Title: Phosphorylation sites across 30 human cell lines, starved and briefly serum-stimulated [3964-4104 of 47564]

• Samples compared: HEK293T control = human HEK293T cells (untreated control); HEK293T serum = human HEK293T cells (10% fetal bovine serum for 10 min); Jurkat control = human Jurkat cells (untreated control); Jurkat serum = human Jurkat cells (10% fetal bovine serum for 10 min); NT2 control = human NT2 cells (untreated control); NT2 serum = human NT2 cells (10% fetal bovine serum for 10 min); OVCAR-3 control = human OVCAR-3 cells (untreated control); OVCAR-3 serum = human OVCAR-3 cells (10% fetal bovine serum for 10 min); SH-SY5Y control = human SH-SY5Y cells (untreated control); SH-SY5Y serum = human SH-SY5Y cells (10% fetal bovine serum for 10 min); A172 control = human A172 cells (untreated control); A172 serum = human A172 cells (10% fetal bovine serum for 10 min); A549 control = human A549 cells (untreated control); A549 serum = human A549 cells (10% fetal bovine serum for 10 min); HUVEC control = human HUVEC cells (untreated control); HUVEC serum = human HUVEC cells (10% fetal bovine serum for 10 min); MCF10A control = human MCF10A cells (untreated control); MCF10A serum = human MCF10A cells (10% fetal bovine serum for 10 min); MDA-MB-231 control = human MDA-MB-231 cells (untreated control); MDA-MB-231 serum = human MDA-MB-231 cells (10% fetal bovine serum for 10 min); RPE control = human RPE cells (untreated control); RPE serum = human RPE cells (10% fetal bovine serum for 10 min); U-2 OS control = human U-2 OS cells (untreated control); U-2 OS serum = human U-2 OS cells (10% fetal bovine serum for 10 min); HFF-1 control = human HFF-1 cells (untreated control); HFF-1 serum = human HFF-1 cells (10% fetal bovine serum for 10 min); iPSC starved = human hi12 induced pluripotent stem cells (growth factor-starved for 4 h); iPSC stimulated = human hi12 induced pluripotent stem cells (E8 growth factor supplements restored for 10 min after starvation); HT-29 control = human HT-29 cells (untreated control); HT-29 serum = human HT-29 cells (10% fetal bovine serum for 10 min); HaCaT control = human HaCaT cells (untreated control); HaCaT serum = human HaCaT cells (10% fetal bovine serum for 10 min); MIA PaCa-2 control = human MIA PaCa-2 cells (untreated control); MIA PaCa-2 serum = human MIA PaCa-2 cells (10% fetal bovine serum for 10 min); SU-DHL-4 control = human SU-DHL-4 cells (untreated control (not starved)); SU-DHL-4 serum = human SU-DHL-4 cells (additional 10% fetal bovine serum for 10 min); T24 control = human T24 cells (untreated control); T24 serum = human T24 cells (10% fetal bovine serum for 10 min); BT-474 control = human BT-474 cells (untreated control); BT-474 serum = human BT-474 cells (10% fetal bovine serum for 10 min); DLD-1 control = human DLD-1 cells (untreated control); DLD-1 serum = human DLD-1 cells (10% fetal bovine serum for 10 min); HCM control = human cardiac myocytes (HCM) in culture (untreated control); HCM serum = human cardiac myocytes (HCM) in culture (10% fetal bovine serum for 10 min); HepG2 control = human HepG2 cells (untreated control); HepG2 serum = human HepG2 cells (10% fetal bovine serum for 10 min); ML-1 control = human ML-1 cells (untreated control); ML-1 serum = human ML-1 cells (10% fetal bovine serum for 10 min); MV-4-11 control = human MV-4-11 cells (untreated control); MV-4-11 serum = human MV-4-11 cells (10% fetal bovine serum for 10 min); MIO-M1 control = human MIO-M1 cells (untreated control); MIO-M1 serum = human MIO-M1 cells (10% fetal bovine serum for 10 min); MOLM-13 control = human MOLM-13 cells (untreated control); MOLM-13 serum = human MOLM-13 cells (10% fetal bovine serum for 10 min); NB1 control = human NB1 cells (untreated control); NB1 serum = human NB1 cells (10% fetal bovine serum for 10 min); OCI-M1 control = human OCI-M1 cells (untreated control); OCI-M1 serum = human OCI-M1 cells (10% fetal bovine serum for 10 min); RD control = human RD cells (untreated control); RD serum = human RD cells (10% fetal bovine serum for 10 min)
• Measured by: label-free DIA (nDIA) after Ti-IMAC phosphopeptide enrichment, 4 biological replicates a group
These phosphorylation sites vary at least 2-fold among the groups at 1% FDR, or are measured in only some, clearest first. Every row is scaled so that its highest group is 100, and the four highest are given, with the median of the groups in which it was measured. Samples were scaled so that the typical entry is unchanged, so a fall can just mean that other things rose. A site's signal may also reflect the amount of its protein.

• CHD7 S2559 [Q9P2D1] — SH-SY5Y serum (100), SH-SY5Y control (99), NT2 control (97), NT2 serum (86), median of 56 (34)
• WASHC2A T437 [Q641Q2] — A549 control (100), A172 control (90), SH-SY5Y control (75), A549 serum (68), median of 54 (17)
• PHLPP2 S1119 [Q6ZVD8] — MIO-M1 serum (100), ML-1 control (57), ML-1 serum (56), HepG2 control (46), median of 48 (3)
• MYPN S684 [Q86TC9] — MIA PaCa-2 serum (100), MIA PaCa-2 control (64), RD serum (55), RD control (47), median of 20 (4)
• AHNAK S2287 [Q09666] — HFF-1 serum (100), MCF10A serum (78), HFF-1 control (72), HUVEC serum (70), median of 48 (10)
• AHNAK S2092 [Q09666] — HFF-1 serum (100), MCF10A serum (78), HFF-1 control (72), HUVEC serum (70), median of 48 (10)
• AHNAK S1298 [Q09666] — HFF-1 serum (100), MCF10A serum (78), HFF-1 control (72), HUVEC serum (70), median of 48 (10)
• FMNL2 S183 [Q96PY5] — NB1 serum (100), MCF10A control (86), MDA-MB-231 control (75), NB1 control (71), median of 50 (12)
• SYNPO S501 [Q8N3V7] — HUVEC control (100), HFF-1 control (93), RPE control (65), HUVEC serum (62), median of 36 (7)
• PLEKHG3 S759 [A1L390] — HT-29 control (100), MCF10A serum (76), MCF10A control (46), HT-29 serum (38), median of 52 (2)
• ZNF296 S69 [Q8WUU4] — SU-DHL-4 control (100), SU-DHL-4 serum (85), MOLM-13 serum (36), MOLM-13 control (35), median of 30 (3)
• SPECC1L S220 [Q69YQ0] — OVCAR-3 serum (100), OVCAR-3 control (61), T24 serum (58), U-2 OS serum (52), median of 56 (10)
• MTMR4 S610 [Q9NYA4] — NB1 control (100), HepG2 control (93), Jurkat control (77), DLD-1 control (67), median of 60 (4)
• USP24 S88 [Q9UPU5] — MCF10A serum (100), MV-4-11 control (83), MV-4-11 serum (78), U-2 OS serum (76), median of 28 (21)
• TMED8 S21 [Q6PL24] — SU-DHL-4 serum (100), Jurkat serum (66), Jurkat control (49), MV-4-11 serum (48), median of 58 (11)
• EIF4EBP2 S65 [Q13542] — iPSC stimulated (100), OVCAR-3 serum (69), RD serum (64), iPSC starved (61), median of 60 (15)
• PREX1 S319 [Q8TCU6] — MV-4-11 control (100), MV-4-11 serum (95), MOLM-13 serum (47), MOLM-13 control (42), median of 32 (8)
• SPTBN1 S2358 [Q01082] — HCM serum (100), HCM control (95), HFF-1 serum (72), ML-1 control (54), median of 38 (15)
• NFATC4 T226 [Q14934] — HFF-1 control (100), ML-1 control (45), HCM control (38), RPE control (32), median of 40 (6)
• TNS1 S1045 [Q9HBL0] — RPE serum (100), HCM serum (72), HFF-1 serum (55), MDA-MB-231 control (33), median of 30 (6)
• PSRC1 T116 [Q6PGN9] — iPSC stimulated (100), MIO-M1 serum (100), iPSC starved (88), HEK293T serum (44), median of 40 (5)
• KIF2A S140 [O00139] — RD control (100), RD serum (81), NB1 control (39), NB1 serum (39), median of 60 (14)
• KMT2D S2726 [O14686] — MV-4-11 serum (100), MV-4-11 control (90), DLD-1 serum (48), MCF10A serum (48), median of 60 (16)
• ELMO2 S517 [Q96JJ3] — HFF-1 control (100), HFF-1 serum (98), RPE control (87), HCM serum (85), median of 52 (33)
• PSRC1 S65 [Q6PGN9] — iPSC stimulated (100), iPSC starved (79), HEK293T serum (26), OVCAR-3 control (22), median of 38 (2)
• PTPDC1 S534 [A2A3K4] — MDA-MB-231 control (100), MDA-MB-231 serum (37), NB1 control (34), HUVEC control (30), median of 34 (5)
• FLNC S1527 [Q14315] — MIO-M1 serum (100), MIO-M1 control (99), HFF-1 control (42), HUVEC serum (39), median of 28 (7)
• AMPD2 S136 [Q01433] — Jurkat control (100), Jurkat serum (57), U-2 OS serum (20), A172 control (17), median of 58 (3)
• PPM1H S211 [Q9ULR3] — NT2 control (100), HepG2 control (83), HepG2 serum (81), OVCAR-3 serum (64), median of 24 (6)
• TNFRSF21 S541 [O75509] — HepG2 serum (100), MDA-MB-231 serum (68), HepG2 control (64), MDA-MB-231 control (58), median of 54 (12)
• RFTN2 T409 [Q52LD8] — HCM control (100), HUVEC control (91), HUVEC serum (83), HCM serum (68), median of 12 (25)
• TAOK2 S777 [Q9UL54] — HFF-1 serum (100), HUVEC serum (91), HCM serum (79), ML-1 serum (60), median of 26 (22)
• RTKN S106 [Q9BST9] — HaCaT serum (100), HaCaT control (52), HT-29 serum (50), SU-DHL-4 serum (49), median of 44 (4)
• DLG5 S1075 [Q8TDM6] — MCF10A serum (100), RPE serum (86), ML-1 serum (57), OVCAR-3 serum (53), median of 40 (9)
• AHNAK2 S4785 [Q8IVF2] — MCF10A serum (100), A172 serum (94), HUVEC serum (89), RPE serum (49), median of 30 (13)
• TSC2 S960 [P49815] — BT-474 serum (100), BT-474 control (97), OVCAR-3 control (64), OVCAR-3 serum (63), median of 22 (5)
• ARHGEF2 S960 [Q92974] — MIO-M1 serum (100), HFF-1 serum (51), MOLM-13 control (38), HaCaT serum (38), median of 60 (4)
• ERBIN S1286 [Q96RT1] — HT-29 control (100), HT-29 serum (95), A172 serum (94), HaCaT control (87), median of 60 (16)
• RAPH1 S192 [Q70E73] — HFF-1 control (100), RPE serum (95), MCF10A serum (91), HFF-1 serum (87), median of 44 (15)
• RHBDF1 S346 [Q96CC6] — HFF-1 serum (100), HCM serum (93), ML-1 serum (91), HUVEC serum (67), median of 36 (4)
• UBN1 S660 [Q9NPG3] — U-2 OS serum (100), HUVEC serum (89), U-2 OS control (61), OCI-M1 serum (50), median of 56 (10)
• KIF13B S1644 [Q9NQT8] — HT-29 control (100), HUVEC control (88), HUVEC serum (87), HT-29 serum (81), median of 60 (15)
• LMO7 S751 [Q8WWI1] — HFF-1 control (100), HFF-1 serum (74), HT-29 serum (65), HT-29 control (62), median of 48 (12)
• PAFAH1B2 S64 [P68402] — MCF10A serum (100), MCF10A control (70), HUVEC control (38), HUVEC serum (36), median of 60 (12)
• PRKDC S861 [P78527] — SU-DHL-4 control (100), SU-DHL-4 serum (80), MOLM-13 serum (56), MOLM-13 control (52), median of 54 (3)
• DOCK5 S1671 [Q9H7D0] — MCF10A control (100), MCF10A serum (80), HFF-1 serum (36), RPE serum (32), median of 48 (4)
• SOX13 S371 [Q9UN79] — iPSC starved (100), iPSC stimulated (93), BT-474 control (71), BT-474 serum (71), median of 34 (4)
• ACTN4 T69 [O43707] — RPE control (100), HCM serum (82), HCM control (71), HFF-1 serum (70), median of 32 (18)
• MLXIPL S602 [Q9NP71] — HepG2 serum (100), HepG2 control (91), MIA PaCa-2 serum (11), MIA PaCa-2 control (9), median of 28 (<1)
• PSEN1 S366 [P49768] — A172 serum (100), RPE control (96), U-2 OS serum (94), OVCAR-3 control (92), median of 32 (32)
• SNTB1 S87 [Q13884] — HCM serum (100), HFF-1 serum (98), HFF-1 control (83), HepG2 serum (82), median of 54 (9)
• EPN3 S393 [Q9H201] — BT-474 serum (100), BT-474 control (47), MCF10A serum (31), MCF10A control (22), median of 16 (6)
• ANXA2 T19 [P07355] — HaCaT serum (100), HaCaT control (95), A172 serum (88), A172 control (80), median of 52 (24)
• LAD1 S423 [O00515] — MCF10A serum (100), OVCAR-3 serum (65), MCF10A control (48), OVCAR-3 control (48), median of 12 (44)
• MAPKAPK2 T222 [P49137] — HCM serum (100), MCF10A serum (94), HUVEC serum (93), ML-1 serum (86), median of 26 (17)
• HNRNPCL1 S196 [O60812] — NT2 serum (100), iPSC stimulated (98), iPSC starved (95), U-2 OS serum (80), median of 54 (16)
• GLCCI1 T350 [Q86VQ1] — NB1 serum (100), NB1 control (98), SH-SY5Y control (89), SH-SY5Y serum (88), median of 40 (16)
• BAZ2A S1184 [Q9UIF9] — NT2 control (100), iPSC stimulated (78), iPSC starved (77), NT2 serum (75), median of 58 (18)
• WRAP53 S491 [Q9BUR4] — U-2 OS serum (100), iPSC stimulated (87), OCI-M1 serum (84), U-2 OS control (74), median of 54 (9)
• MINK1 T809 [Q8N4C8] — HCM control (100), HCM serum (82), HT-29 control (56), HaCaT control (55), median of 42 (5)
• CRCP S37 [O75575] — OCI-M1 control (100), OCI-M1 serum (92), iPSC starved (19), iPSC stimulated (18), median of 30 (2)
• LARP1 S521 [Q6PKG0] — SU-DHL-4 control (100), SU-DHL-4 serum (93), MIA PaCa-2 serum (83), Jurkat control (55), median of 26 (7)
• WDR13 S70 [Q9H1Z4] — HaCaT serum (100), DLD-1 serum (76), HaCaT control (76), DLD-1 control (70), median of 50 (23)
• CAMSAP3 S814 [Q9P1Y5] — HepG2 serum (100), HepG2 control (90), BT-474 serum (69), BT-474 control (48), median of 38 (9)
• ARHGEF17 T170 [Q96PE2] — MIO-M1 control (100), HCM control (78), HCM serum (72), OVCAR-3 control (64), median of 50 (10)
• LAYN S286 [Q6UX15] — HFF-1 serum (100), HFF-1 control (97), A172 serum (70), MDA-MB-231 serum (56), median of 24 (14)
• PPFIA3 T714 [O75145] — NB1 control (100), NB1 serum (92), SH-SY5Y control (43), SH-SY5Y serum (37), median of 56 (11)
• NFIX S466 [Q14938] — MIO-M1 serum (100), HCM serum (26), NB1 serum (24), MIO-M1 control (12), median of 16 (2)
• JPT1 S28 [Q9UK76] — OVCAR-3 control (100), HUVEC control (91), A172 control (81), OVCAR-3 serum (76), median of 50 (18)
• MED1 S588 [Q15648] — MV-4-11 control (100), HaCaT serum (84), MV-4-11 serum (72), T24 serum (55), median of 46 (8)
• SOX2 S251 [P48431] — iPSC starved (100), NT2 control (96), iPSC stimulated (73), NT2 serum (73), median of 20 (5)
• PPP4R1 S538 [Q8TF05] — HCM serum (100), HCM control (69), HFF-1 serum (25), MIO-M1 serum (23), median of 44 (3)
• TPX2 S257 [Q9ULW0] — OVCAR-3 serum (100), U-2 OS serum (85), MIO-M1 serum (75), T24 serum (41), median of 52 (4)
• SYN1 S39 [P17600] — NB1 serum (100), NB1 control (83), iPSC stimulated (3), NT2 control (3), median of 10 (2)
• ARL6 S44 [Q9H0F7] — NB1 control (100), NB1 serum (72), SH-SY5Y control (15), SH-SY5Y serum (9), median of 34 (3)
• TRAPPC14 T541 [Q8WVR3] — NB1 control (100), BT-474 control (72), RPE control (45), MIO-M1 control (44), median of 60 (4)
• LSR S371 [Q86X29] — OVCAR-3 control (100), OVCAR-3 serum (95), DLD-1 control (90), NT2 control (85), median of 20 (36)
• PRPF3 T167 [O43395] — Jurkat control (100), Jurkat serum (83), MV-4-11 serum (73), MOLM-13 serum (63), median of 60 (17)
• MAP3K2 S239 [Q9Y2U5] — U-2 OS serum (100), U-2 OS control (60), A172 serum (51), A172 control (26), median of 46 (4)
• CADM4 S361 [Q8NFZ8] — U-2 OS serum (100), A172 serum (91), U-2 OS control (76), A172 control (62), median of 26 (8)
• FCHSD2 S693 [O94868] — NB1 serum (100), HUVEC serum (88), NB1 control (84), HFF-1 serum (66), median of 50 (12)
• ACOX1 S26 [Q15067] — OCI-M1 control (100), HepG2 control (99), HepG2 serum (97), BT-474 control (96), median of 60 (25)
• ARHGEF18 S1348 [Q6ZSZ5] — HCM serum (100), HFF-1 serum (83), T24 serum (71), RPE serum (65), median of 50 (13)
• PTPN12 S673 [Q05209] — MCF10A serum (100), HUVEC serum (87), MDA-MB-231 serum (85), MDA-MB-231 control (75), median of 58 (32)
• MFAP1 S432 [P55081] — iPSC starved (100), iPSC stimulated (80), T24 serum (56), OCI-M1 control (52), median of 40 (19)
• BCORL1 S613 [Q5H9F3] — OCI-M1 control (100), OCI-M1 serum (92), RD serum (59), RD control (58), median of 52 (12)
• ZBTB34 S463 [Q8NCN2] — MV-4-11 serum (100), MV-4-11 control (97), MOLM-13 control (70), MOLM-13 serum (68), median of 58 (15)
• PPP1R12A S903 [O14974] — HFF-1 serum (100), HFF-1 control (88), RPE serum (48), HUVEC serum (38), median of 52 (10)
• ARPP21 S383 [Q9UBL0] — Jurkat serum (100), Jurkat control (98), HCM control (80), HCM serum (79), median of 18 (2)
• DTL T429 [Q9NZJ0] — NT2 control (100), iPSC stimulated (81), iPSC starved (77), NT2 serum (77), median of 54 (14)
• PIKFYVE S76 [Q9Y2I7] — HUVEC control (100), HUVEC serum (79), A172 control (74), RPE control (67), median of 58 (13)
• PNPLA6 S372 [Q8IY17] — HCM serum (100), ML-1 serum (69), MCF10A serum (52), T24 serum (42), median of 44 (7)
• USP11 S452 [P51784] — MOLM-13 serum (100), MOLM-13 control (94), HepG2 serum (58), SU-DHL-4 control (50), median of 44 (4)
• DLC1 S566 [Q96QB1] — HCM serum (100), HUVEC serum (73), HUVEC control (66), HCM control (42), median of 28 (6)
• TSC22D4 S190 [Q9Y3Q8] — SU-DHL-4 control (100), SU-DHL-4 serum (88), BT-474 serum (79), A172 serum (78), median of 56 (32)
• HRH1 S233 [P35367] — HFF-1 serum (100), HUVEC serum (92), HUVEC control (75), HFF-1 control (66), median of 32 (22)
• INAVA S387 [Q3KP66] — A549 serum (100), A549 control (83), NT2 serum (54), DLD-1 control (50), median of 18 (24)
• CYBRD1 T285 [Q53TN4] — HFF-1 control (100), HFF-1 serum (77), RPE control (46), HCM control (44), median of 52 (3)
• PRC1 T481 [O43663] — HaCaT control (100), T24 control (93), MIO-M1 control (66), HaCaT serum (60), median of 58 (19)
• MAP3K5 S986 [Q99683] — MCF10A control (100), MCF10A serum (82), HUVEC control (81), SU-DHL-4 serum (76), median of 32 (18)
• ABI2 S368 [Q9NYB9] — ML-1 control (100), ML-1 serum (91), RD control (76), NB1 control (72), median of 58 (15)
• ANO8 S1013 [Q9HCE9] — NB1 serum (100), NB1 control (86), MCF10A serum (85), BT-474 serum (78), median of 38 (4)
• TNS1 T1277 [Q9HBL0] — HFF-1 control (100), RPE control (78), HCM control (25), HUVEC control (20), median of 20 (2)
• TIPIN T233 [Q9BVW5] — iPSC starved (100), iPSC stimulated (99), DLD-1 control (96), HEK293T serum (91), median of 48 (23)
• ARHGEF40 S986 [Q8TER5] — MIO-M1 control (100), U-2 OS control (99), ML-1 control (94), RPE control (87), median of 54 (39)
• ITPR3 S916 [Q14573] — MCF10A control (100), MCF10A serum (79), MDA-MB-231 serum (26), RPE serum (25), median of 52 (4)
• FSAF1 S73 [Q8NDD1] — U-2 OS serum (100), MV-4-11 control (75), MV-4-11 serum (70), MCF10A serum (68), median of 54 (14)
• CD248 S746 [Q9HCU0] — HFF-1 control (100), HCM control (84), HFF-1 serum (81), HCM serum (68), median of 12 (<1)
• LAMTOR1 S56 [Q6IAA8] — HCM control (100), HCM serum (77), HFF-1 control (72), HFF-1 serum (60), median of 56 (13)
• LRRC45 S337 [Q96CN5] — HEK293T serum (100), SH-SY5Y serum (85), MDA-MB-231 serum (67), HaCaT serum (63), median of 38 (25)
• ZNF414 S204 [Q96IQ9] — NB1 serum (100), MV-4-11 serum (94), MV-4-11 control (91), NB1 control (78), median of 40 (9)
• EPB41L3 S962 [Q9Y2J2] — HUVEC serum (100), HUVEC control (99), U-2 OS control (60), U-2 OS serum (49), median of 32 (25)
• PPIL1 S149 [Q9Y3C6] — HepG2 serum (100), HepG2 control (93), SU-DHL-4 control (91), SU-DHL-4 serum (71), median of 60 (18)
• CLSPN S846 [Q9HAW4] — Jurkat serum (100), OCI-M1 serum (78), Jurkat control (76), MOLM-13 serum (72), median of 48 (5)
• DUSP16 S612 [Q9BY84] — NT2 serum (100), NT2 control (65), iPSC stimulated (52), iPSC starved (51), median of 44 (8)
• SIPA1L1 S1647 [O43166] — DLD-1 control (100), DLD-1 serum (94), HFF-1 serum (72), HFF-1 control (60), median of 36 (19)
• NBEAL2 S2739 [Q6ZNJ1] — HT-29 control (100), HT-29 serum (90), HUVEC serum (86), HUVEC control (61), median of 52 (22)
• MPDZ S1595 [O75970] — A172 control (100), HFF-1 control (99), RPE serum (83), RPE control (83), median of 44 (31)
• CENPF S2900 [P49454] — SH-SY5Y control (100), SH-SY5Y serum (100), NB1 serum (90), NB1 control (90), median of 58 (27)
• MKI67 S1329 [P46013] — HaCaT serum (100), OVCAR-3 control (89), HaCaT control (88), DLD-1 control (86), median of 58 (36)
• SRRM2 S1326 [Q9UQ35] — MCF10A serum (100), MCF10A control (81), MIA PaCa-2 serum (77), MIA PaCa-2 control (72), median of 52 (27)
• UBN2 S1036 [Q6ZU65] — SH-SY5Y control (100), iPSC starved (95), iPSC stimulated (78), SH-SY5Y serum (59), median of 60 (4)
• LMNB2 S420 [Q03252] — NT2 control (100), NT2 serum (80), iPSC starved (80), T24 serum (77), median of 60 (24)
• EPN1 T460 [Q9Y6I3] — HFF-1 control (100), A172 serum (59), A172 control (59), HFF-1 serum (49), median of 58 (10)
• ANK3 S1459 [Q12955] — HCM control (100), HCM serum (99), MCF10A control (65), MCF10A serum (57), median of 38 (10)
• RNF213 T303 [Q63HN8] — HaCaT serum (100), T24 serum (88), T24 control (85), HaCaT control (78), median of 44 (16)
• DDX21 S513 [Q9NR30] — OCI-M1 control (100), OCI-M1 serum (88), SU-DHL-4 control (85), MOLM-13 serum (83), median of 40 (5)
• PPFIBP2 S512 [Q8ND30] — BT-474 control (100), DLD-1 control (100), A549 serum (96), DLD-1 serum (93), median of 56 (19)
• SYNPO S263 [Q8N3V7] — U-2 OS serum (100), RPE serum (84), HUVEC serum (48), HFF-1 serum (44), median of 30 (11)
• LRCH2 S521 [Q5VUJ6] — HFF-1 serum (100), NB1 serum (73), RPE serum (61), HCM serum (55), median of 32 (7)
• NUSAP1 T338 [Q9BXS6] — T24 control (100), NB1 control (83), MIO-M1 control (73), HaCaT serum (67), median of 58 (14)
• MIER1 S488 [Q8N108] — NT2 serum (100), HEK293T serum (64), NT2 control (64), HEK293T control (59), median of 60 (6)
• SRRM2 S2664 [Q9UQ35] — SU-DHL-4 control (100), Jurkat control (89), SU-DHL-4 serum (81), HEK293T control (42), median of 46 (10)
• METTL22 S40 [Q9BUU2] — HCM serum (100), HFF-1 serum (42), HCM control (35), MIO-M1 serum (32), median of 32 (8)
• MARK1 S403 [Q9P0L2] — NB1 control (100), SH-SY5Y control (98), SH-SY5Y serum (94), NB1 serum (74), median of 36 (4)
• ATXN2 S857 [Q99700] — RPE control (100), HEK293T control (92), HCM control (92), HepG2 serum (90), median of 50 (56)
• PPL S887 [O60437] — OVCAR-3 serum (100), MCF10A serum (65), OVCAR-3 control (58), MCF10A control (42), median of 30 (4)
• TANC2 S1827 [Q9HCD6] — MCF10A serum (100), OVCAR-3 serum (32), A549 serum (31), ML-1 serum (31), median of 42 (8)
• NHSL3 S620 [Q9P206] — HT-29 control (100), RPE control (77), HT-29 serum (63), MCF10A control (56), median of 50 (11)
• ERAL1 S173 [O75616] — A549 control (100), A549 serum (87), MIA PaCa-2 serum (79), HepG2 control (76), median of 60 (27)
• DYNC1LI1 S207 [Q9Y6G9] — A172 serum (100), MDA-MB-231 serum (92), NT2 serum (81), A172 control (78), median of 60 (38)